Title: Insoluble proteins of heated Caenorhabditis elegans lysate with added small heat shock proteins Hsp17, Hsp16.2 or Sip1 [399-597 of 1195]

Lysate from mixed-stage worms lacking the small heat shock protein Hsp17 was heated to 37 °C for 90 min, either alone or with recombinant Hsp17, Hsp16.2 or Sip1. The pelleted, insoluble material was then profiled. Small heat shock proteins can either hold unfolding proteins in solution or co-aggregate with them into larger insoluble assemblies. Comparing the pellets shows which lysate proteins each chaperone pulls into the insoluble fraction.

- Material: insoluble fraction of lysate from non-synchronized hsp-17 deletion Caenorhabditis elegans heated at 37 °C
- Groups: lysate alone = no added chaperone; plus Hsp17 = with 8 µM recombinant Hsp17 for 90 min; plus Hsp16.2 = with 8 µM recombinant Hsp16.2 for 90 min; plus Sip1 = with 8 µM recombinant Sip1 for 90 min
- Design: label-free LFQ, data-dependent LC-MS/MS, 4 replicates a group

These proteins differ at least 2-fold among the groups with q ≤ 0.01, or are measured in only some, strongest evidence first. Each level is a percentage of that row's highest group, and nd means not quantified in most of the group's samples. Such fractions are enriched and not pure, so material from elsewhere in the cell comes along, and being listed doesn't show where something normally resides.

- mrps-22 – Mitochondrial Ribosomal Protein, Small [lysate alone = 23, plus Hsp17 = 86, plus Hsp16.2 = 100, plus Sip1 = 43]
- adr-1 – A-to-I RNA editing regulator adr-1 [lysate alone = 52, plus Hsp17 = 52, plus Hsp16.2 = 100, plus Sip1 = 33]
- B0361.3 – Uncharacterized protein B0361.3 [lysate alone = 20, plus Hsp17 = 55, plus Hsp16.2 = 40, plus Sip1 = 100]
- gck-3 – Germinal center kinase 3 [lysate alone = 28, plus Hsp17 = 59, plus Hsp16.2 = 24, plus Sip1 = 100]
- CELE_F52B5.2 – Protein kinase domain-containing protein [lysate alone = 23, plus Hsp17 = 75, plus Hsp16.2 = 48, plus Sip1 = 100]
- gst-41 – Glutathione S-Transferase [lysate alone = 20, plus Hsp17 = 54, plus Hsp16.2 = 29, plus Sip1 = 100]
- CELE_K06G5.1 – VWFA domain-containing protein [lysate alone = 14, plus Hsp17 = 100, plus Hsp16.2 = nd, plus Sip1 = 91]
- ads-1 – Alkyldihydroxyacetonephosphate synthase [lysate alone = 42, plus Hsp17 = 74, plus Hsp16.2 = 25, plus Sip1 = 100]
- dpy-23 – AP-2 complex subunit mu [lysate alone = 45, plus Hsp17 = 46, plus Hsp16.2 = 100, plus Sip1 = 32]
- ncx-2 – Sodium-calcium exchanger [lysate alone = 81, plus Hsp17 = 41, plus Hsp16.2 = 100, plus Sip1 = 23]
- mcm-3 – DNA helicase [lysate alone = 31, plus Hsp17 = 60, plus Hsp16.2 = 19, plus Sip1 = 100]
- cnx-1 – Calnexin [lysate alone = 26, plus Hsp17 = 92, plus Hsp16.2 = 24, plus Sip1 = 100]
- fln-2 – FiLamiN (Actin binding protein) homolog [lysate alone = 6, plus Hsp17 = 85, plus Hsp16.2 = nd, plus Sip1 = 100]
- C14B9.10 – Complex III subunit 9 [lysate alone = 31, plus Hsp17 = 98, plus Hsp16.2 = 37, plus Sip1 = 100]
- acox-3 – Acyl-coenzyme A oxidase acox-3 [lysate alone = 35, plus Hsp17 = 81, plus Hsp16.2 = 12, plus Sip1 = 100]
- eef-1B.1 – Probable elongation factor 1-beta/1-delta 1 [lysate alone = 37, plus Hsp17 = 100, plus Hsp16.2 = 19, plus Sip1 = 82]
- dad-1 – Dolichyl-diphosphooligosaccharide--protein glycosyltransferase subunit dad-1 [lysate alone = 100, plus Hsp17 = 31, plus Hsp16.2 = 77, plus Sip1 = 28]
- fasn-1 – 3-oxoacyl-[acyl-carrier-protein] reductase [lysate alone = 62, plus Hsp17 = 59, plus Hsp16.2 = 36, plus Sip1 = 100]
- vwa-8 – VWFA domain-containing protein [lysate alone = 31, plus Hsp17 = 74, plus Hsp16.2 = 35, plus Sip1 = 100]
- otub-3 – OTU domain-containing protein [lysate alone = 38, plus Hsp17 = 52, plus Hsp16.2 = 100, plus Sip1 = 26]
- C50F4.16 – Nudix hydrolase domain-containing protein [lysate alone = 71, plus Hsp17 = 76, plus Hsp16.2 = 20, plus Sip1 = 100]
- ccct-1 – Coiled-coil and C2 domain-containing protein 1-like [lysate alone = 59, plus Hsp17 = 67, plus Hsp16.2 = 100, plus Sip1 = 29]
- pdi-3 – Protein disulfide-isomerase [lysate alone = 100, plus Hsp17 = 71, plus Hsp16.2 = 57, plus Sip1 = 31]
- cha-1 – Choline O-acetyltransferase [lysate alone = 42, plus Hsp17 = 49, plus Hsp16.2 = 24, plus Sip1 = 100]
- C34C6.4 – Glucose-methanol-choline oxidoreductase N-terminal domain-containing protein [lysate alone = 29, plus Hsp17 = 47, plus Hsp16.2 = 19, plus Sip1 = 100]
- ril-1 – RNAi-Induced Longevity [lysate alone = 100, plus Hsp17 = 43, plus Hsp16.2 = 89, plus Sip1 = 42]
- B0495.7 – Putative endoplasmic reticulum metallopeptidase 1-A [lysate alone = 100, plus Hsp17 = 31, plus Hsp16.2 = 94, plus Sip1 = 53]
- pus-1 – PseudoU_synth_1 domain-containing protein [lysate alone = 26, plus Hsp17 = 100, plus Hsp16.2 = 27, plus Sip1 = 99]
- spon-1 – F-spondin [lysate alone = nd, plus Hsp17 = 100, plus Hsp16.2 = 46, plus Sip1 = 21]
- dnj-13 – J domain-containing protein [lysate alone = 18, plus Hsp17 = 100, plus Hsp16.2 = 27, plus Sip1 = 59]
- ttr-46 – Transthyretin-like protein 46 [lysate alone = nd, plus Hsp17 = 26, plus Hsp16.2 = 100, plus Sip1 = 17]
- F25B5.6 – Putative folylpolyglutamate synthase [lysate alone = 32, plus Hsp17 = 62, plus Hsp16.2 = 34, plus Sip1 = 100]
- CELE_T19B4.5 – Uncharacterized protein [lysate alone = 31, plus Hsp17 = 42, plus Hsp16.2 = 100, plus Sip1 = 21]
- vgln-1 – ViGiLN homolog [lysate alone = 100, plus Hsp17 = 73, plus Hsp16.2 = 74, plus Sip1 = 42]
- mbd-2 – MBD_C domain-containing protein [lysate alone = 67, plus Hsp17 = 32, plus Hsp16.2 = 100, plus Sip1 = 22]
- kin-2 – cAMP-dependent protein kinase regulatory subunit [lysate alone = 100, plus Hsp17 = 41, plus Hsp16.2 = 66, plus Sip1 = 41]
- clec-87 – C-type lectin domain-containing protein 87 [lysate alone = 36, plus Hsp17 = 68, plus Hsp16.2 = 28, plus Sip1 = 100]
- C33F10.14 – Semialdhyde_dh domain-containing protein [lysate alone = 30, plus Hsp17 = 79, plus Hsp16.2 = 25, plus Sip1 = 100]
- rpl-18A – Large ribosomal subunit protein eL20 [lysate alone = 36, plus Hsp17 = 65, plus Hsp16.2 = 100, plus Sip1 = 35]
- adh-1 – Alcohol dehydrogenase 1 [lysate alone = 39, plus Hsp17 = 69, plus Hsp16.2 = 34, plus Sip1 = 100]
- F26H9.5 – Probable phosphoserine aminotransferase [lysate alone = 35, plus Hsp17 = 53, plus Hsp16.2 = 17, plus Sip1 = 100]
- dylt-1 – DYnein Light chain (Tctex type) [lysate alone = 40, plus Hsp17 = 99, plus Hsp16.2 = 25, plus Sip1 = 100]
- sto-1 – Stomatin-1 [lysate alone = 100, plus Hsp17 = 40, plus Hsp16.2 = 92, plus Sip1 = 33]
- alh-9 – Putative aldehyde dehydrogenase family 7 member A1 homolog [lysate alone = 61, plus Hsp17 = 84, plus Hsp16.2 = 25, plus Sip1 = 100]
- iffb-1 – Eukaryotic translation initiation factor 5B [lysate alone = 38, plus Hsp17 = 65, plus Hsp16.2 = 100, plus Sip1 = 37]
- CELE_Y71H10B.1 – Cytosolic purine 5'-nucleotidase [lysate alone = 35, plus Hsp17 = 92, plus Hsp16.2 = 46, plus Sip1 = 100]
- K02D10.1 – Putative NipSnap protein K02D10.1 [lysate alone = 20, plus Hsp17 = 46, plus Hsp16.2 = 25, plus Sip1 = 100]
- Y48B6A.1 – Ribosome biogenesis protein BOP1 homolog [lysate alone = 33, plus Hsp17 = 100, plus Hsp16.2 = 54, plus Sip1 = 31]
- gldi-3 – Germ layers disorganized gldi-3 [lysate alone = 39, plus Hsp17 = 55, plus Hsp16.2 = 100, plus Sip1 = 20]
- SRP54 – Signal recognition particle 54 kDa protein [lysate alone = 37, plus Hsp17 = 85, plus Hsp16.2 = 56, plus Sip1 = 100]
- rsp-4 – Probable splicing factor, arginine/serine-rich 4 [lysate alone = nd, plus Hsp17 = 28, plus Hsp16.2 = 100, plus Sip1 = 22]
- hphd-1 – Hydroxyacid-oxoacid transhydrogenase, mitochondrial [lysate alone = 23, plus Hsp17 = 88, plus Hsp16.2 = 19, plus Sip1 = 100]
- CELE_T13C2.6 – EGF-like domain-containing protein [lysate alone = 84, plus Hsp17 = 36, plus Hsp16.2 = 100, plus Sip1 = 32]
- CELE_D2092.4 – Thioredoxin domain-containing protein [lysate alone = 16, plus Hsp17 = 100, plus Hsp16.2 = 24, plus Sip1 = 69]
- cyc-1 – Cytochrome c domain-containing protein [lysate alone = 32, plus Hsp17 = 81, plus Hsp16.2 = 19, plus Sip1 = 100]
- sbds-1 – Ribosome maturation protein SBDS [lysate alone = 60, plus Hsp17 = 100, plus Hsp16.2 = 37, plus Sip1 = 18]
- arx-4 – Probable actin-related protein 2/3 complex subunit 2 [lysate alone = 29, plus Hsp17 = 79, plus Hsp16.2 = 44, plus Sip1 = 100]
- rpl-35A – Large ribosomal subunit protein eL33 [lysate alone = 40, plus Hsp17 = 70, plus Hsp16.2 = 100, plus Sip1 = 36]
- cox-4 – Cytochrome OXidase assembly protein [lysate alone = 81, plus Hsp17 = 40, plus Hsp16.2 = 100, plus Sip1 = 37]
- nduf-5 – Complex I-15 kDa [lysate alone = 100, plus Hsp17 = 41, plus Hsp16.2 = 94, plus Sip1 = 18]
- maoc-1 – MAO-C-like dehydratase domain [lysate alone = 39, plus Hsp17 = 80, plus Hsp16.2 = 36, plus Sip1 = 100]
- his-11/his-4/his-48/… – Histone H2B 1 [lysate alone = 36, plus Hsp17 = 67, plus Hsp16.2 = 100, plus Sip1 = 42]
- mec-12 – Tubulin alpha-3 chain [lysate alone = 42, plus Hsp17 = 77, plus Hsp16.2 = 34, plus Sip1 = 100]
- maph-1.2 – Microtubule-Associated Protein Homolog [lysate alone = 44, plus Hsp17 = 49, plus Hsp16.2 = 100, plus Sip1 = 33]
- sfxn-5 – Sideroflexin-5 [lysate alone = 80, plus Hsp17 = 37, plus Hsp16.2 = 100, plus Sip1 = 24]
- CELE_F40F8.5 – Secreted protein [lysate alone = 53, plus Hsp17 = 100, plus Hsp16.2 = 46, plus Sip1 = 17]
- C01G5.5 – Aldo_ket_red domain-containing protein [lysate alone = 19, plus Hsp17 = 70, plus Hsp16.2 = 20, plus Sip1 = 100]
- ZK673.2 – Probable adenylate kinase isoenzyme ZK673.2 [lysate alone = 100, plus Hsp17 = 43, plus Hsp16.2 = 88, plus Sip1 = 48]
- pqn-83 – CX domain-containing protein [lysate alone = 91, plus Hsp17 = 35, plus Hsp16.2 = 100, plus Sip1 = 37]
- CELE_Y41E3.7 – Golgi resident protein GCP60 [lysate alone = nd, plus Hsp17 = 15, plus Hsp16.2 = 100, plus Sip1 = 22]
- usip-1 – U6 snRNA-specific terminal uridylyltransferase [lysate alone = 20, plus Hsp17 = 82, plus Hsp16.2 = 46, plus Sip1 = 100]
- slc-36.2 – Aa_trans domain-containing protein [lysate alone = 87, plus Hsp17 = 46, plus Hsp16.2 = 100, plus Sip1 = 32]
- plp-1 – Transcriptional activator plp-1 [lysate alone = 100, plus Hsp17 = 43, plus Hsp16.2 = 76, plus Sip1 = 43]
- srpa-68 – Signal recognition particle subunit SRP68 [lysate alone = 71, plus Hsp17 = 64, plus Hsp16.2 = 100, plus Sip1 = 37]
- cct-5 – T-complex protein 1 subunit epsilon [lysate alone = 79, plus Hsp17 = 100, plus Hsp16.2 = 38, plus Sip1 = 97]
- nduv-2 – Probable NADH dehydrogenase [ubiquinone] flavoprotein 2, mitochondrial [lysate alone = 26, plus Hsp17 = 100, plus Hsp16.2 = 63, plus Sip1 = 93]
- par-1 – Serine/threonine-protein kinase par-1 [lysate alone = 86, plus Hsp17 = 56, plus Hsp16.2 = 100, plus Sip1 = 38]
- rpl-10a – Large ribosomal subunit protein uL1 [lysate alone = 31, plus Hsp17 = 100, plus Hsp16.2 = 78, plus Sip1 = 55]
- csn-4 – COP9 signalosome complex subunit 4 [lysate alone = 37, plus Hsp17 = 78, plus Hsp16.2 = 24, plus Sip1 = 100]
- B0511.6 – RNA helicase [lysate alone = 23, plus Hsp17 = 100, plus Hsp16.2 = 61, plus Sip1 = 58]
- unc-1 – Protein unc-1 [lysate alone = 100, plus Hsp17 = 38, plus Hsp16.2 = 80, plus Sip1 = 34]
- CELE_F17C8.9 – Aspartate dehydrogenase domain-containing protein [lysate alone = 18, plus Hsp17 = 82, plus Hsp16.2 = 24, plus Sip1 = 100]
- CELE_F21C10.10 – 3-hydroxyacyl-CoA dehydrogenase NAD binding domain-containing protein [lysate alone = 24, plus Hsp17 = 55, plus Hsp16.2 = nd, plus Sip1 = 100]
- ubc-12 – NEDD8-conjugating enzyme ubc-12 [lysate alone = 28, plus Hsp17 = 58, plus Hsp16.2 = nd, plus Sip1 = 100]
- cyn-5 – Peptidyl-prolyl cis-trans isomerase 5 [lysate alone = 100, plus Hsp17 = 13, plus Hsp16.2 = nd, plus Sip1 = nd]
- fahd-1 – Oxaloacetate tautomerase fahd-1, mitochondrial [lysate alone = 40, plus Hsp17 = 61, plus Hsp16.2 = 14, plus Sip1 = 100]
- cpn-1 – CPN-1 [lysate alone = 95, plus Hsp17 = 24, plus Hsp16.2 = 100, plus Sip1 = 28]
- hpo-18 – ATP synthase subunit epsilon, mitochondrial [lysate alone = 100, plus Hsp17 = 53, plus Hsp16.2 = 97, plus Sip1 = 43]
- mtre-1 – Uncharacterized protein mtre-1 [lysate alone = nd, plus Hsp17 = 26, plus Hsp16.2 = nd, plus Sip1 = 100]
- bgal-1 – Beta-galactosidase [lysate alone = 45, plus Hsp17 = 88, plus Hsp16.2 = 23, plus Sip1 = 100]
- C01B10.8 – Methyltranfer_dom domain-containing protein [lysate alone = 46, plus Hsp17 = 73, plus Hsp16.2 = 19, plus Sip1 = 100]
- endu-1 – Endoribonuclease endu-1 [lysate alone = 22, plus Hsp17 = 100, plus Hsp16.2 = nd, plus Sip1 = 92]
- srpa-72 – Signal recognition particle subunit SRP72 [lysate alone = 68, plus Hsp17 = 52, plus Hsp16.2 = 100, plus Sip1 = 32]
- coq-3 – Ubiquinone biosynthesis O-methyltransferase, mitochondrial [lysate alone = 29, plus Hsp17 = 59, plus Hsp16.2 = 21, plus Sip1 = 100]
- glrx-3 – Glutaredoxin 3 [lysate alone = 100, plus Hsp17 = 58, plus Hsp16.2 = 67, plus Sip1 = 41]
- mlc-5 – Myosin-2 essential light chain [lysate alone = 100, plus Hsp17 = 21, plus Hsp16.2 = nd, plus Sip1 = nd]
- nex-1 – Annexin [lysate alone = 25, plus Hsp17 = 92, plus Hsp16.2 = 26, plus Sip1 = 100]
- tli-1 – ToLlIp homolog [lysate alone = 100, plus Hsp17 = 37, plus Hsp16.2 = 65, plus Sip1 = 23]
- rack-1 – Small ribosomal subunit protein RACK1 [lysate alone = 42, plus Hsp17 = 66, plus Hsp16.2 = 38, plus Sip1 = 100]
- ints-3 – SOSS complex subunit A homolog [lysate alone = 100, plus Hsp17 = 34, plus Hsp16.2 = 98, plus Sip1 = 38]
- CELE_F58A6.1 – Delta(3,5)-Delta(2,4)-dienoyl-CoA isomerase, mitochondrial [lysate alone = 29, plus Hsp17 = 49, plus Hsp16.2 = 19, plus Sip1 = 100]
- lev-11 – Tropomyosin isoforms a/b/d/f [lysate alone = 59, plus Hsp17 = 21, plus Hsp16.2 = 100, plus Sip1 = 26]
- CELE_T01C8.2 – PHB domain-containing protein [lysate alone = 100, plus Hsp17 = 38, plus Hsp16.2 = 57, plus Sip1 = 34]
- hipr-1 – Huntington interacting protein related 1 [lysate alone = 78, plus Hsp17 = 40, plus Hsp16.2 = 100, plus Sip1 = 44]
- prx-14 – Peroxin-14 [lysate alone = 100, plus Hsp17 = 26, plus Hsp16.2 = 55, plus Sip1 = 24]
- vha-9 – Probable V-type proton ATPase subunit F [lysate alone = 100, plus Hsp17 = nd, plus Hsp16.2 = 20, plus Sip1 = nd]
- CELE_Y82E9BR.18 – Nuclear export mediator factor NEMF [lysate alone = 27, plus Hsp17 = 87, plus Hsp16.2 = 100, plus Sip1 = nd]
- pfd-3 – Probable prefoldin subunit 3 [lysate alone = 52, plus Hsp17 = 97, plus Hsp16.2 = 26, plus Sip1 = 100]
- cle-1 – CLE-1C protein [lysate alone = 14, plus Hsp17 = 100, plus Hsp16.2 = 25, plus Sip1 = 30]
- fbp-1 – Fructose-bisphosphatase [lysate alone = 57, plus Hsp17 = 66, plus Hsp16.2 = 34, plus Sip1 = 100]
- act-3/act-1 – Actin-3 [lysate alone = nd, plus Hsp17 = 47, plus Hsp16.2 = nd, plus Sip1 = 100]
- pud-2.1 – Protein Up-regulated in Daf-2(Gf) [lysate alone = 31, plus Hsp17 = 100, plus Hsp16.2 = 17, plus Sip1 = 56]
- gfm-1 – Elongation factor G, mitochondrial [lysate alone = 46, plus Hsp17 = 76, plus Hsp16.2 = 28, plus Sip1 = 100]
- gyg-1 – Glycogenin-1 [lysate alone = 28, plus Hsp17 = 87, plus Hsp16.2 = 17, plus Sip1 = 100]
- hda-5 – Hist_deacetyl domain-containing protein [lysate alone = 66, plus Hsp17 = 22, plus Hsp16.2 = 61, plus Sip1 = 100]
- CELE_F17A9.4 – Oxidored_FMN domain-containing protein [lysate alone = 63, plus Hsp17 = 63, plus Hsp16.2 = 29, plus Sip1 = 100]
- F37F2.2 – Probable signal recognition particle 19 kDa protein [lysate alone = 57, plus Hsp17 = 51, plus Hsp16.2 = 100, plus Sip1 = 26]
- dnj-16 – J domain-containing protein [lysate alone = 78, plus Hsp17 = 84, plus Hsp16.2 = 24, plus Sip1 = 100]
- ppm-1.A – Protein phosphatase ppm-1.A [lysate alone = 42, plus Hsp17 = 100, plus Hsp16.2 = 33, plus Sip1 = 65]
- cytb-5.1 – Cytochrome b5 heme-binding domain-containing protein [lysate alone = 34, plus Hsp17 = 95, plus Hsp16.2 = 44, plus Sip1 = 100]
- gtf-2f1 – Transcription initiation factor IIF subunit alpha [lysate alone = 32, plus Hsp17 = 100, plus Hsp16.2 = 98, plus Sip1 = 28]
- kin-3 – Casein kinase II subunit alpha [lysate alone = 28, plus Hsp17 = 54, plus Hsp16.2 = 100, plus Sip1 = 40]
- C55A6.7 – DeHydrogenases, Short chain [lysate alone = 33, plus Hsp17 = 40, plus Hsp16.2 = 37, plus Sip1 = 100]
- mca-3 – Calcium-transporting ATPase [lysate alone = 97, plus Hsp17 = 46, plus Hsp16.2 = 100, plus Sip1 = 49]
- rps-21 – Small ribosomal subunit protein eS21 [lysate alone = 100, plus Hsp17 = 71, plus Hsp16.2 = 25, plus Sip1 = 21]
- art-1 – Probable very-long-chain enoyl-CoA reductase art-1 [lysate alone = 94, plus Hsp17 = 48, plus Hsp16.2 = 100, plus Sip1 = 47]
- ngp-1 – Nucleolar GTP-binding protein 2 [lysate alone = 41, plus Hsp17 = 64, plus Hsp16.2 = 100, plus Sip1 = 31]
- dpy-11 – Thioredoxin domain-containing protein [lysate alone = 38, plus Hsp17 = 95, plus Hsp16.2 = 63, plus Sip1 = 100]
- aars-2 – Alanine--tRNA ligase, cytoplasmic [lysate alone = 96, plus Hsp17 = 81, plus Hsp16.2 = 40, plus Sip1 = 100]
- mtk-1 – Protein kinase domain-containing protein [lysate alone = nd, plus Hsp17 = 42, plus Hsp16.2 = 16, plus Sip1 = 100]
- dct-16 – DAF-16/FOXO Controlled, germline Tumor affecting [lysate alone = 100, plus Hsp17 = 14, plus Hsp16.2 = 66, plus Sip1 = nd]
- CELE_Y54E2A.4 – SEC63 domain-containing protein [lysate alone = 20, plus Hsp17 = 100, plus Hsp16.2 = 31, plus Sip1 = 98]
- ears-1 – Glutamyl-tRNA synthetase [lysate alone = 50, plus Hsp17 = 62, plus Hsp16.2 = 100, plus Sip1 = 46]
- hrpk-1 – Heterogeneous nuclear ribonucleoprotein K homolog [lysate alone = 100, plus Hsp17 = 80, plus Hsp16.2 = 85, plus Sip1 = 41]
- rbm-26 – RRM domain-containing protein [lysate alone = 81, plus Hsp17 = 100, plus Hsp16.2 = 98, plus Sip1 = 30]
- CELE_T22B7.7 – HotDog ACOT-type domain-containing protein [lysate alone = 100, plus Hsp17 = 21, plus Hsp16.2 = 58, plus Sip1 = 43]
- grd-3 – Ground-like domain-containing protein [lysate alone = 24, plus Hsp17 = 77, plus Hsp16.2 = 29, plus Sip1 = 100]
- vpr-1 – Major sperm protein [lysate alone = 100, plus Hsp17 = 49, plus Hsp16.2 = 92, plus Sip1 = 45]
- ulp-2 – Ubiquitin-like protease 2 [lysate alone = 28, plus Hsp17 = 100, plus Hsp16.2 = 73, plus Sip1 = 62]
- teg-4 – CPSF_A domain-containing protein [lysate alone = 42, plus Hsp17 = 70, plus Hsp16.2 = 27, plus Sip1 = 100]
- elo-1 – Long chain fatty acid elongase 1 [lysate alone = 88, plus Hsp17 = 42, plus Hsp16.2 = 100, plus Sip1 = 38]
- pck-2 – Phosphoenolpyruvate carboxykinase (GTP) [lysate alone = 39, plus Hsp17 = 78, plus Hsp16.2 = 35, plus Sip1 = 100]
- metl-1 – tRNA (guanine-N(7)-)-methyltransferase [lysate alone = 15, plus Hsp17 = 99, plus Hsp16.2 = 27, plus Sip1 = 100]
- rplp-2.1 – Large ribosomal subunit protein P2 [lysate alone = 100, plus Hsp17 = 48, plus Hsp16.2 = 98, plus Sip1 = 40]
- R05D3.6 – Putative ATP synthase subunit epsilon, mitochondrial [lysate alone = 100, plus Hsp17 = 46, plus Hsp16.2 = 82, plus Sip1 = 36]
- cnb-1 – Protein phosphatase 2B regulatory subunit cnb-1 [lysate alone = nd, plus Hsp17 = 100, plus Hsp16.2 = nd, plus Sip1 = 28]
- rps-17 – Small ribosomal subunit protein eS17 [lysate alone = 43, plus Hsp17 = 91, plus Hsp16.2 = 100, plus Sip1 = 60]
- frg-1 – Protein FRG1 homolog [lysate alone = nd, plus Hsp17 = 43, plus Hsp16.2 = 100, plus Sip1 = 20]
- rhi-1 – Probable rho GDP-dissociation inhibitor [lysate alone = 19, plus Hsp17 = 64, plus Hsp16.2 = nd, plus Sip1 = 100]
- CELE_F38A1.8 – SRP54 domain-containing protein [lysate alone = 21, plus Hsp17 = 98, plus Hsp16.2 = 35, plus Sip1 = 100]
- rpoa-2 – DNA-directed RNA polymerase I subunit RPA2 homolog [lysate alone = 29, plus Hsp17 = 93, plus Hsp16.2 = 60, plus Sip1 = 100]
- 2O16 – 2O16 [lysate alone = nd, plus Hsp17 = 69, plus Hsp16.2 = 100, plus Sip1 = 24]
- CELE_M142.5 – AD domain-containing protein [lysate alone = 100, plus Hsp17 = 83, plus Hsp16.2 = 25, plus Sip1 = 31]
- eftu-2 – Tr-type G domain-containing protein [lysate alone = 31, plus Hsp17 = 100, plus Hsp16.2 = 92, plus Sip1 = 69]
- B0024.11 – Putative pseudouridine synthase B0024.11 [lysate alone = nd, plus Hsp17 = 39, plus Hsp16.2 = 100, plus Sip1 = 22]
- rnp-1 – RNA-binding protein rnp-1 [lysate alone = 100, plus Hsp17 = 89, plus Hsp16.2 = 71, plus Sip1 = 33]
- tat-1 – Phospholipid-transporting ATPase tat-1 [lysate alone = 100, plus Hsp17 = 36, plus Hsp16.2 = nd, plus Sip1 = 24]
- alh-10 – Aldedh domain-containing protein [lysate alone = 27, plus Hsp17 = 72, plus Hsp16.2 = 27, plus Sip1 = 100]
- CELE_Y105E8A.25 – DH domain-containing protein [lysate alone = 100, plus Hsp17 = 41, plus Hsp16.2 = 90, plus Sip1 = 31]
- mmcm-1 – Probable methylmalonyl-CoA mutase, mitochondrial [lysate alone = 69, plus Hsp17 = 68, plus Hsp16.2 = 28, plus Sip1 = 100]
- lec-6 – Galectin [lysate alone = 24, plus Hsp17 = 68, plus Hsp16.2 = 30, plus Sip1 = 100]
- aipl-1 – WD_REPEATS_REGION domain-containing protein [lysate alone = 74, plus Hsp17 = 58, plus Hsp16.2 = 37, plus Sip1 = 100]
- gst-10 – Glutathione S-transferase P 10 [lysate alone = 41, plus Hsp17 = 71, plus Hsp16.2 = 31, plus Sip1 = 100]
- pod-2 – Acetyl-CoA carboxylase [lysate alone = 87, plus Hsp17 = 64, plus Hsp16.2 = 46, plus Sip1 = 100]
- tat-5 – Probable phospholipid-transporting ATPase tat-5 [lysate alone = 100, plus Hsp17 = 50, plus Hsp16.2 = 90, plus Sip1 = 28]
- rpl-38 – Large ribosomal subunit protein eL38 [lysate alone = 36, plus Hsp17 = 100, plus Hsp16.2 = 100, plus Sip1 = 36]
- hsp-6 – Heat shock protein hsp-6 [lysate alone = 100, plus Hsp17 = 48, plus Hsp16.2 = 50, plus Sip1 = 44]
- pas-5 – Proteasome subunit alpha type-5 [lysate alone = 98, plus Hsp17 = 78, plus Hsp16.2 = 38, plus Sip1 = 100]
- asb-1 – ATP synthase F(0) complex subunit B1, mitochondrial [lysate alone = 98, plus Hsp17 = 45, plus Hsp16.2 = 100, plus Sip1 = 54]
- klc-2 – Kinesin light chain [lysate alone = 100, plus Hsp17 = 80, plus Hsp16.2 = 23, plus Sip1 = 82]
- CELE_F52A8.1 – Uncharacterized protein [lysate alone = 95, plus Hsp17 = 36, plus Hsp16.2 = 100, plus Sip1 = 43]
- cdc-48.2 – Transitional endoplasmic reticulum ATPase homolog 2 [lysate alone = 50, plus Hsp17 = 79, plus Hsp16.2 = 18, plus Sip1 = 100]
- mct-3 – MFS domain-containing protein [lysate alone = 100, plus Hsp17 = 43, plus Hsp16.2 = 84, plus Sip1 = 48]
- lias-1 – Lipoyl synthase, mitochondrial [lysate alone = 91, plus Hsp17 = 44, plus Hsp16.2 = 100, plus Sip1 = 29]
- B0495.5 – Uncharacterized protein B0495.5 [lysate alone = 44, plus Hsp17 = 73, plus Hsp16.2 = 16, plus Sip1 = 100]
- dip-2 – DMAP-interaction domain-containing protein [lysate alone = 26, plus Hsp17 = 89, plus Hsp16.2 = 100, plus Sip1 = 33]
- eif-3.C – Eukaryotic translation initiation factor 3 subunit C [lysate alone = 79, plus Hsp17 = 53, plus Hsp16.2 = 100, plus Sip1 = 48]
- vha-16 – V-type proton ATPase subunit [lysate alone = 34, plus Hsp17 = 75, plus Hsp16.2 = 43, plus Sip1 = 100]
- pkc-3 – Protein kinase C-like 3 [lysate alone = 23, plus Hsp17 = 100, plus Hsp16.2 = 78, plus Sip1 = 56]
- mcm-4 – DNA replication licensing factor mcm-4 [lysate alone = 29, plus Hsp17 = 64, plus Hsp16.2 = 28, plus Sip1 = 100]
- fah-1 – Fumarylacetoacetase [lysate alone = 50, plus Hsp17 = 41, plus Hsp16.2 = 28, plus Sip1 = 100]
- algn-2 – GDP-Man:Man(1)GlcNAc(2)-PP-Dol alpha-1,3-mannosyltransferase [lysate alone = 48, plus Hsp17 = 81, plus Hsp16.2 = 25, plus Sip1 = 100]
- pud-3 – 5C820 [lysate alone = 26, plus Hsp17 = 64, plus Hsp16.2 = nd, plus Sip1 = 100]
- prp-38 – Pre-mRNA-splicing factor 38 [lysate alone = nd, plus Hsp17 = 44, plus Hsp16.2 = 100, plus Sip1 = 23]
- lin-38 – C2H2-type domain-containing protein [lysate alone = 19, plus Hsp17 = 100, plus Hsp16.2 = 57, plus Sip1 = 55]
- ttn-1 – Titin homolog [lysate alone = 23, plus Hsp17 = 100, plus Hsp16.2 = 71, plus Sip1 = 61]
- nmy-1 – Non-muscle MYosin [lysate alone = 97, plus Hsp17 = 50, plus Hsp16.2 = 100, plus Sip1 = 44]
- lon-8 – Protein lon-8 [lysate alone = 38, plus Hsp17 = 39, plus Hsp16.2 = 35, plus Sip1 = 100]
- CELE_F49D11.10 – WD_REPEATS_REGION domain-containing protein [lysate alone = 41, plus Hsp17 = 78, plus Hsp16.2 = 27, plus Sip1 = 100]
- elpc-2 – ELongator complex Protein Component [lysate alone = nd, plus Hsp17 = 19, plus Hsp16.2 = nd, plus Sip1 = 100]
- C32F10.8 – Aminotran_1_2 domain-containing protein [lysate alone = 98, plus Hsp17 = 75, plus Hsp16.2 = 45, plus Sip1 = 100]
- ZK643.5 – Uncharacterized protein ZK643.5 [lysate alone = nd, plus Hsp17 = 38, plus Hsp16.2 = 100, plus Sip1 = 21]
- mppb-1 – Mitochondrial-processing peptidase subunit beta [lysate alone = 52, plus Hsp17 = 80, plus Hsp16.2 = 29, plus Sip1 = 100]
- CELE_F45H10.3 – Complex I-B14.5a [lysate alone = 100, plus Hsp17 = nd, plus Hsp16.2 = 61, plus Sip1 = 32]
- ZK686.3 – Probable dolichyl-diphosphooligosaccharide--protein glycosyltransferase subunit 3 [lysate alone = 62, plus Hsp17 = 31, plus Hsp16.2 = 100, plus Sip1 = 32]
- mars-1 – Methionine--tRNA ligase, cytoplasmic [lysate alone = 69, plus Hsp17 = 58, plus Hsp16.2 = 100, plus Sip1 = 43]
- CELE_T12G3.4 – Adipocyte plasma membrane-associated protein [lysate alone = 28, plus Hsp17 = 100, plus Hsp16.2 = 28, plus Sip1 = 76]
- CELE_Y82E9BR.16 – MFS domain-containing protein [lysate alone = 71, plus Hsp17 = 27, plus Hsp16.2 = 100, plus Sip1 = 36]
- fre-1 – NADPH-dependent diflavin oxidoreductase 1 [lysate alone = 31, plus Hsp17 = 100, plus Hsp16.2 = 44, plus Sip1 = 83]